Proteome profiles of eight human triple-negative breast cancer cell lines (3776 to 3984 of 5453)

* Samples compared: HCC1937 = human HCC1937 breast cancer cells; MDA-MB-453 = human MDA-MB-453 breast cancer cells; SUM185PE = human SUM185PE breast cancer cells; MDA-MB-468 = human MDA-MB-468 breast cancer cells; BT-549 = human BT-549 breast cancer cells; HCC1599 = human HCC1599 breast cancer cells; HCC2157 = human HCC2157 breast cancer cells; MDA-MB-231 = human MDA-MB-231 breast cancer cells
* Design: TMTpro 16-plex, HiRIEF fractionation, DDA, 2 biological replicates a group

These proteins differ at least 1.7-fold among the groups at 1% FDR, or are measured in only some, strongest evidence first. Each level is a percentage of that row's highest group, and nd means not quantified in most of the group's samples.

gene name,name,HCC1937,MDA-MB-453,SUM185PE,MDA-MB-468,BT-549,HCC1599,HCC2157,MDA-MB-231
GSS,Glutathione synthetase,83,100,94,74,64,64,54,84
TRIP10,Cdc42-interacting protein 4,100,45,79,67,60,73,62,56
DICER1,Endoribonuclease Dicer,40,40,100,55,47,39,49,68
SPRYD7,SPRY domain-containing protein 7,63,100,83,67,79,56,51,81
TRIO,Triple functional domain protein,48,43,51,66,75,44,42,100
MCM2,DNA replication licensing factor MCM2,74,75,39,63,64,78,100,58
FAM13B,Protein FAM13B,47,59,67,100,68,51,80,65
RNASEH2A,Ribonuclease H2 subunit A,76,89,49,87,75,91,62,100
ANKRD46,ankyrin repeat domain 46,86,73,100,42,71,86,73,59
ASPM,assembly factor for spindle microtubules,63,58,39,53,62,100,45,62
TGFBR1,transforming growth factor beta receptor 1,43,35,48,46,100,38,51,63
SLC11A2,Natural resistance-associated macrophage protein 2,56,50,87,69,64,73,100,54
PHACTR2,phosphatase and actin regulator 2,64,52,100,100,87,69,46,50
LGALS3,Galectin-3,100,42,83,56,67,53,33,78
FNDC10,Fibronectin type III domain-containing protein 10,100,50,74,59,62,64,99,58
CABLES1,CDK5 and ABL1 enzyme substrate 1,78,100,86,51,63,67,96,73
SLTM,SAFB-like transcription modulator,96,100,63,85,54,76,42,63
WDR81,WD repeat domain 81,56,50,68,79,100,70,77,42
MELK,Maternal embryonic leucine zipper kinase,59,85,50,80,86,83,100,85
DNMT3B,DNA (cytosine-5)-methyltransferase 3B,64,82,55,58,46,98,100,44
TBC1D8,TBC1 domain family member 8,38,53,100,55,56,57,74,44
PYGB,"Glycogen phosphorylase, brain form",49,44,100,39,54,45,41,56
C14orf93,chromosome 14 open reading frame 93,91,81,100,55,56,58,63,48
ELF1,ETS-related transcription factor Elf-1,96,100,68,71,51,86,75,62
CYB5B,Cytochrome b5 type B,100,41,40,39,41,45,37,39
SMC6,Structural maintenance of chromosomes protein 6,90,90,68,80,58,100,41,81
YLPM1,YLP motif-containing protein 1,78,100,73,54,67,63,55,71
SPAG5,Sperm-associated antigen 5,100,82,49,72,97,79,62,98
L3MBTL2,Lethal(3)malignant brain tumor-like protein 2,61,46,63,78,65,100,63,59
IL17RA,Interleukin-17 receptor A,70,78,51,63,100,59,76,59
TAB3,TGF-beta-activated kinase 1 and MAP3K7-binding protein 3,71,63,65,100,63,46,65,68
TBC1D25,TBC1 domain family member 25,47,52,48,54,100,47,56,61
LGALSL,Galectin-related protein,66,61,84,56,45,100,76,43
MICU1,"Calcium uptake protein 1, mitochondrial",43,53,49,57,53,44,100,57
LRPPRC,leucine rich pentatricopeptide repeat containing,43,66,63,68,48,78,100,66
NPC1,NPC intracellular cholesterol transporter 1,48,41,38,43,67,47,52,100
IQSEC2,IQ motif and Sec7 domain ArfGEF 2,68,63,92,75,70,44,55,100
PDIA5,Protein disulfide-isomerase A5,53,85,98,66,100,64,99,68
RLIG1,RNA ligase 1,53,72,97,65,97,58,58,100
GRK6,G protein-coupled receptor kinase 6,51,63,100,73,82,82,92,56
SNX19,Sorting nexin-19,47,48,90,73,79,70,48,100
TCP11L2,T-complex protein 11-like protein 2,58,53,100,61,54,64,48,60
POLB,DNA polymerase beta,99,63,66,50,46,100,48,52
RAD23B,UV excision repair protein RAD23 homolog B,95,50,100,49,63,68,57,58
GXYLT1,Glucoside xylosyltransferase 1,52,77,100,55,71,62,49,86
CPD,Carboxypeptidase D,45,48,99,49,46,44,65,100
JMY,Junction-mediating and -regulatory protein,46,52,100,64,63,66,72,59
CEP350,Centrosome-associated protein 350,64,75,71,81,69,100,44,79
MAZ,Myc-associated zinc finger protein,68,100,55,47,56,57,40,39
MAPKAPK2,MAP kinase-activated protein kinase 2,68,100,48,72,75,83,95,98
NSMCE4A,Non-structural maintenance of chromosomes element 4 homolog A,100,69,56,60,57,73,46,64
NFATC2,"Nuclear factor of activated T-cells, cytoplasmic 2",89,51,86,100,53,66,52,84
RHOC,ras homolog family member C,93,57,100,70,82,42,88,88
XRCC6,X-ray repair cross-complementing protein 6,50,100,74,63,62,77,88,65
TOR1A,Torsin-1A,60,54,68,59,100,56,51,61
CUTC,Copper homeostasis protein cutC homolog,56,49,54,84,100,90,97,69
CPEB4,cytoplasmic polyadenylation element binding protein 4,94,67,77,88,71,52,70,100
LNPEP,Leucyl-cystinyl aminopeptidase,40,66,100,57,58,43,54,80
KDM2A,lysine demethylase 2A,54,67,46,69,58,100,81,51
CANT1,Soluble calcium-activated nucleotidase 1,100,90,49,98,65,70,67,76
MIER3,Mesoderm induction early response protein 3,49,100,79,53,66,52,58,59
MPG,DNA-3-methyladenine glycosylase,68,100,52,55,64,56,55,60
AMDHD1,Probable imidazolonepropionase,71,57,52,51,49,65,100,56
PSME4,Proteasome activator complex subunit 4,40,37,67,61,49,100,67,54
PBDC1,Protein PBDC1,69,78,60,43,87,82,100,90
SMG5,Nonsense-mediated mRNA decay factor SMG5,54,55,42,61,58,75,100,47
SLC27A1,Long-chain fatty acid transport protein 1,66,79,58,100,36,52,48,96
NBEAL2,neurobeachin like 2,38,63,100,46,33,50,43,34
SEC23IP,SEC23-interacting protein,45,100,83,54,57,53,60,67
ANKRD13D,Ankyrin repeat domain-containing protein 13D,49,61,100,50,49,52,55,55
GRB7,Growth factor receptor-bound protein 7,63,100,69,71,45,88,65,50
FNDC3B,Fibronectin type III domain-containing protein 3B,62,39,49,56,86,39,58,100
GSTA1,Glutathione S-transferase A1,43,38,41,38,38,50,100,50
RBM47,RNA-binding protein 47,74,95,76,76,41,100,82,67
AVL9,Late secretory pathway protein AVL9 homolog,42,50,100,58,43,40,53,51
CLCN7,H(+)/Cl(-) exchange transporter 7,45,53,60,50,100,43,37,66
SASH1,SAM and SH3 domain-containing protein 1,61,100,72,66,58,94,60,54
TMLHE,"Trimethyllysine dioxygenase, mitochondrial",55,94,100,69,67,65,74,48
LPCAT4,Lysophospholipid acyltransferase LPCAT4,100,62,80,46,55,61,72,58
MTRF1,"Peptide chain release factor 1, mitochondrial",72,100,50,66,79,80,98,61
AMMECR1,Nuclear protein AMMECR1,59,64,71,100,93,52,56,69
SCO1,synthesis of cytochrome C oxidase 1,100,45,59,56,77,55,65,52
TOR1B,Torsin-1B,59,48,67,53,100,58,50,71
UBE3D,ubiquitin protein ligase E3D,42,71,64,100,80,74,71,75
PICALM,Phosphatidylinositol-binding clathrin assembly protein,57,56,59,62,63,47,53,100
TLK1,Serine/threonine-protein kinase tousled-like 1,63,100,69,76,53,65,47,68
MDH1,"Malate dehydrogenase, cytoplasmic",68,66,64,69,51,100,75,59
FHIP2A,FHF complex subunit HOOK interacting protein 2A,56,80,100,61,65,45,73,78
KIAA1671,Uncharacterized protein KIAA1671,100,74,51,77,60,51,54,68
GPAM,"Glycerol-3-phosphate acyltransferase 1, mitochondrial",44,57,62,53,49,56,100,56
OTUD3,OTU domain-containing protein 3,52,100,57,50,55,58,52,46
GSDMC,Gasdermin-C,100,49,61,52,44,43,39,44
CAB39,Calcium-binding protein 39,71,57,76,100,52,68,48,72
GINS1,DNA replication complex GINS protein PSF1,100,67,52,64,75,51,54,43
CLCN2,Chloride channel protein 2,48,60,58,33,37,53,100,47
FLNA,Filamin-A,50,100,50,93,98,55,54,80
FAM111A,Serine protease FAM111A,67,99,59,100,64,54,40,95
CTSV,cathepsin V,100,37,93,46,50,59,87,41
IL27RA,Interleukin-27 receptor subunit alpha,82,59,52,100,49,58,53,50
SLC25A32,Solute carrier family 25 member 32,44,43,38,49,100,61,95,63
NT5C3B,7-methylguanosine phosphate-specific 5'-nucleotidase,62,49,58,53,48,100,55,64
CDK13,cyclin dependent kinase 13,87,84,68,100,57,56,39,57
TULP3,Tubby-related protein 3,71,65,63,51,100,58,57,75
DOCK9,dedicator of cytokinesis 9,55,43,53,87,46,43,38,100
NTAQ1,Protein N-terminal glutamine amidohydrolase,87,70,48,61,94,100,61,77
MEMO1,Protein MEMO1,74,69,100,85,52,63,67,59
B3GALNT1,"UDP-GalNAc:beta-1,3-N-acetylgalactosaminyltransferase 1",50,100,53,53,52,55,65,53
SNX25,sorting nexin 25,48,63,100,60,84,62,50,86
CRYZL1,Quinone oxidoreductase-like protein 1,52,71,68,78,72,76,63,100
WDR55,WD repeat-containing protein 55,57,51,60,55,62,60,100,59
DNAJB6,DnaJ homolog subfamily B member 6,66,41,49,49,57,47,100,71
ATP5F1A,"ATP synthase F(1) complex subunit alpha, mitochondrial",52,100,72,66,70,81,87,61
DAPK3,Death-associated protein kinase 3,89,58,52,97,81,63,67,100
MPC2,mitochondrial pyruvate carrier 2,53,80,65,82,54,92,100,61
RIT1,GTP-binding protein Rit1,65,48,52,59,67,46,65,100
DBNL,Drebrin-like protein,76,94,81,89,75,35,43,100
PGAM5,"Serine/threonine-protein phosphatase PGAM5, mitochondrial",57,88,80,60,67,74,100,55
RMDN3,Regulator of microtubule dynamics protein 3,74,62,100,64,50,94,71,73
DDRGK1,DDRGK domain-containing protein 1,100,49,51,51,36,36,42,33
RDX,Radixin,100,46,70,79,58,68,35,96
SFMBT1,Scm-like with four MBT domains protein 1,46,42,52,53,47,93,100,81
PRMT3,Protein arginine N-methyltransferase 3,55,45,43,49,55,96,59,100
LAMA4,Laminin subunit alpha-4,69,50,52,49,60,100,45,49
QTRT1,Queuine tRNA-ribosyltransferase catalytic subunit 1,64,70,50,78,69,59,100,69
FGD4,"FYVE, RhoGEF and PH domain-containing protein 4",65,82,100,92,48,64,72,56
USP12,Ubiquitin carboxyl-terminal hydrolase 12,52,87,59,52,100,77,65,70
TRMT2B,tRNA (uracil-5-)-methyltransferase homolog B,47,48,47,79,45,59,100,55
COLGALT2,collagen beta(1-O)galactosyltransferase 2,68,56,48,73,90,72,100,78
PAK1,Serine/threonine-protein kinase PAK 1,58,34,100,49,36,53,53,72
SAR1A,Small COPII coat GTPase SAR1A,58,57,84,62,66,51,100,59
RAB11FIP3,Rab11 family-interacting protein 3,61,74,100,59,60,90,92,53
SLC15A4,Solute carrier family 15 member 4,36,58,54,65,100,53,34,73
C2orf76,UPF0538 protein C2orf76,47,100,84,87,61,63,54,73
EEF1AKMT1,EEF1A lysine methyltransferase 1,61,59,52,56,85,55,100,69
IVNS1ABP,Influenza virus NS1A-binding protein,54,68,51,64,100,84,64,55
GINS2,DNA replication complex GINS protein PSF2,100,53,43,57,68,41,46,39
KYAT3,Kynurenine--oxoglutarate transaminase 3,54,49,55,94,56,100,78,78
ILKAP,Integrin-linked kinase-associated serine/threonine phosphatase 2C,52,96,84,87,81,100,94,75
DVL1,Segment polarity protein dishevelled homolog DVL-1,52,53,69,66,80,63,90,100
KCTD14,BTB/POZ domain-containing protein KCTD14,51,42,44,63,45,52,49,100
CNP,"2',3'-cyclic-nucleotide 3'-phosphodiesterase",77,49,86,72,73,100,75,77
PLK2,polo like kinase 2,53,53,47,72,100,57,63,49
ARF4,ADP-ribosylation factor 4,56,68,78,56,85,51,75,100
MYBL2,Myb-related protein B,70,100,48,67,73,76,74,48
IFI30,Gamma-interferon-inducible lysosomal thiol reductase,68,100,50,80,44,69,71,48
NAT8L,N-acetylaspartate synthetase,59,51,82,55,97,100,72,58
ELMO3,engulfment and cell motility 3,73,100,58,83,44,65,72,46
ARNT,Aryl hydrocarbon receptor nuclear translocator,52,69,61,62,69,100,50,47
PRPS1,Ribose-phosphate pyrophosphokinase 1,50,63,64,81,88,64,100,70
MACROH2A1,Core histone macro-H2A.1,69,82,100,65,53,67,85,66
GNL3L,Guanine nucleotide-binding protein-like 3-like protein,64,57,54,72,100,74,87,91
BRF1,Transcription factor IIIB 90 kDa subunit,75,100,55,48,66,69,70,63
ECT2,Protein ECT2,100,75,42,66,73,69,61,63
EMSY,BRCA2-interacting transcriptional repressor EMSY,51,100,53,53,49,70,64,56
ST14,Suppressor of tumorigenicity 14 protein,81,69,42,80,36,100,83,50
ZNF581,Zinc finger protein 581,76,42,100,48,66,64,56,37
ARSK,Arylsulfatase K,49,51,100,63,60,51,76,63
EP300,E1A binding protein p300,39,100,54,65,46,80,74,42
OBSL1,Obscurin-like protein 1,48,70,75,85,59,48,100,46
UBE4B,Ubiquitin conjugation factor E4 B,48,64,73,57,95,50,100,62
NT5C3A,"5'-nucleotidase, cytosolic IIIA",100,64,58,86,69,48,72,70
CBY1,Protein chibby homolog 1,63,51,46,44,100,65,81,41
HIP1,Huntingtin-interacting protein 1,65,42,100,79,92,76,67,83
PITX1,Pituitary homeobox 1,100,39,45,56,57,62,63,43
PMVK,Phosphomevalonate kinase,56,80,55,55,71,100,90,47
UBE2T,Ubiquitin-conjugating enzyme E2 T,85,80,38,82,65,100,83,55
HAUS2,HAUS augmin-like complex subunit 2,74,58,43,59,100,84,88,69
XIAP,E3 ubiquitin-protein ligase XIAP,87,67,71,100,74,52,66,92
AAMDC,Mth938 domain-containing protein,69,66,37,66,62,100,55,75
ERAL1,"GTPase Era, mitochondrial",83,95,57,68,53,78,100,85
ASH1L,ASH1 like histone lysine methyltransferase,49,74,57,64,67,100,80,56
FASTKD2,"FAST kinase domain-containing protein 2, mitochondrial",39,47,41,73,63,66,100,51
IMPDH2,Inosine-5'-monophosphate dehydrogenase 2,55,100,63,51,60,78,67,75
FBXO7,F-box only protein 7,80,47,100,86,75,55,59,66
WFS1,Wolframin,43,50,100,57,56,34,52,57
HELB,DNA helicase B,62,64,53,85,94,100,72,54
RCOR3,REST corepressor 3,62,100,71,73,52,80,79,52
FAM219A,family with sequence similarity 219 member A,44,55,81,59,100,37,61,57
MACIR,Macrophage immunometabolism regulator,44,79,100,73,77,59,60,56
TBC1D31,TBC1 domain family member 31,70,59,45,100,91,70,50,67
LIPT2,"Octanoyl-[acyl-carrier-protein]:protein N-octanoyltransferase LIPT2, mitochondrial",62,69,100,82,50,61,62,60
SPIN1,Spindlin-1,98,47,93,75,100,88,62,69
HSPA14,Heat shock 70 kDa protein 14,56,48,64,59,66,83,100,50
MPI,mannose phosphate isomerase,89,87,81,52,73,90,100,84
CPT2,"Carnitine O-palmitoyltransferase 2, mitochondrial",73,100,87,78,55,68,93,53
DPH1,diphthamide biosynthesis 1,41,63,57,79,84,66,100,67
PIAS2,protein inhibitor of activated STAT 2,49,99,81,74,87,72,100,71
DOCK6,Dedicator of cytokinesis protein 6,50,42,100,70,36,53,38,52
PIP5K1A,Phosphatidylinositol 4-phosphate 5-kinase type-1 alpha,56,65,60,55,100,90,66,68
CUTA,Protein CutA,75,40,49,66,80,47,43,100
SLFN5,Schlafen family member 5,46,40,56,40,35,62,100,60
MAP4K2,Mitogen-activated protein kinase kinase kinase kinase 2,55,79,75,77,46,53,100,54
ANP32E,acidic nuclear phosphoprotein 32 family member E,46,47,43,50,52,100,62,43
IGFBP4,Insulin-like growth factor-binding protein 4,66,40,45,51,45,40,63,100
RAD51AP1,RAD51-associated protein 1,100,71,40,47,52,62,39,46
CHAF1B,Chromatin assembly factor 1 subunit B,52,85,42,71,91,96,100,70
APH1A,Gamma-secretase subunit APH-1A,44,57,38,48,65,60,100,44
NT5C,"5', 3'-nucleotidase, cytosolic",44,100,43,47,38,48,41,58
RBMS1,"RNA-binding motif, single-stranded-interacting protein 1",100,42,43,75,68,54,61,73
RNF214,RING finger protein 214,96,72,62,97,67,73,46,100
U2SURP,U2 snRNP-associated SURP motif-containing protein,100,83,54,59,39,68,47,41
PDS5A,Sister chromatid cohesion protein PDS5 homolog A,51,72,60,63,65,100,67,69
XPNPEP3,Xaa-Pro aminopeptidase 3,70,94,72,61,50,52,100,49
HS1BP3,HCLS1-binding protein 3,57,55,100,69,72,57,45,51
RAD23A,UV excision repair protein RAD23 homolog A,100,52,53,66,45,72,42,54
TSPAN15,tetraspanin 15,43,93,100,74,35,41,52,48
MZT1,Mitotic-spindle organizing protein 1,100,43,59,66,46,61,35,59
UTP3,Something about silencing protein 10,57,50,55,67,56,100,68,56
PRKCE,Protein kinase C epsilon type,81,54,48,79,89,78,60,100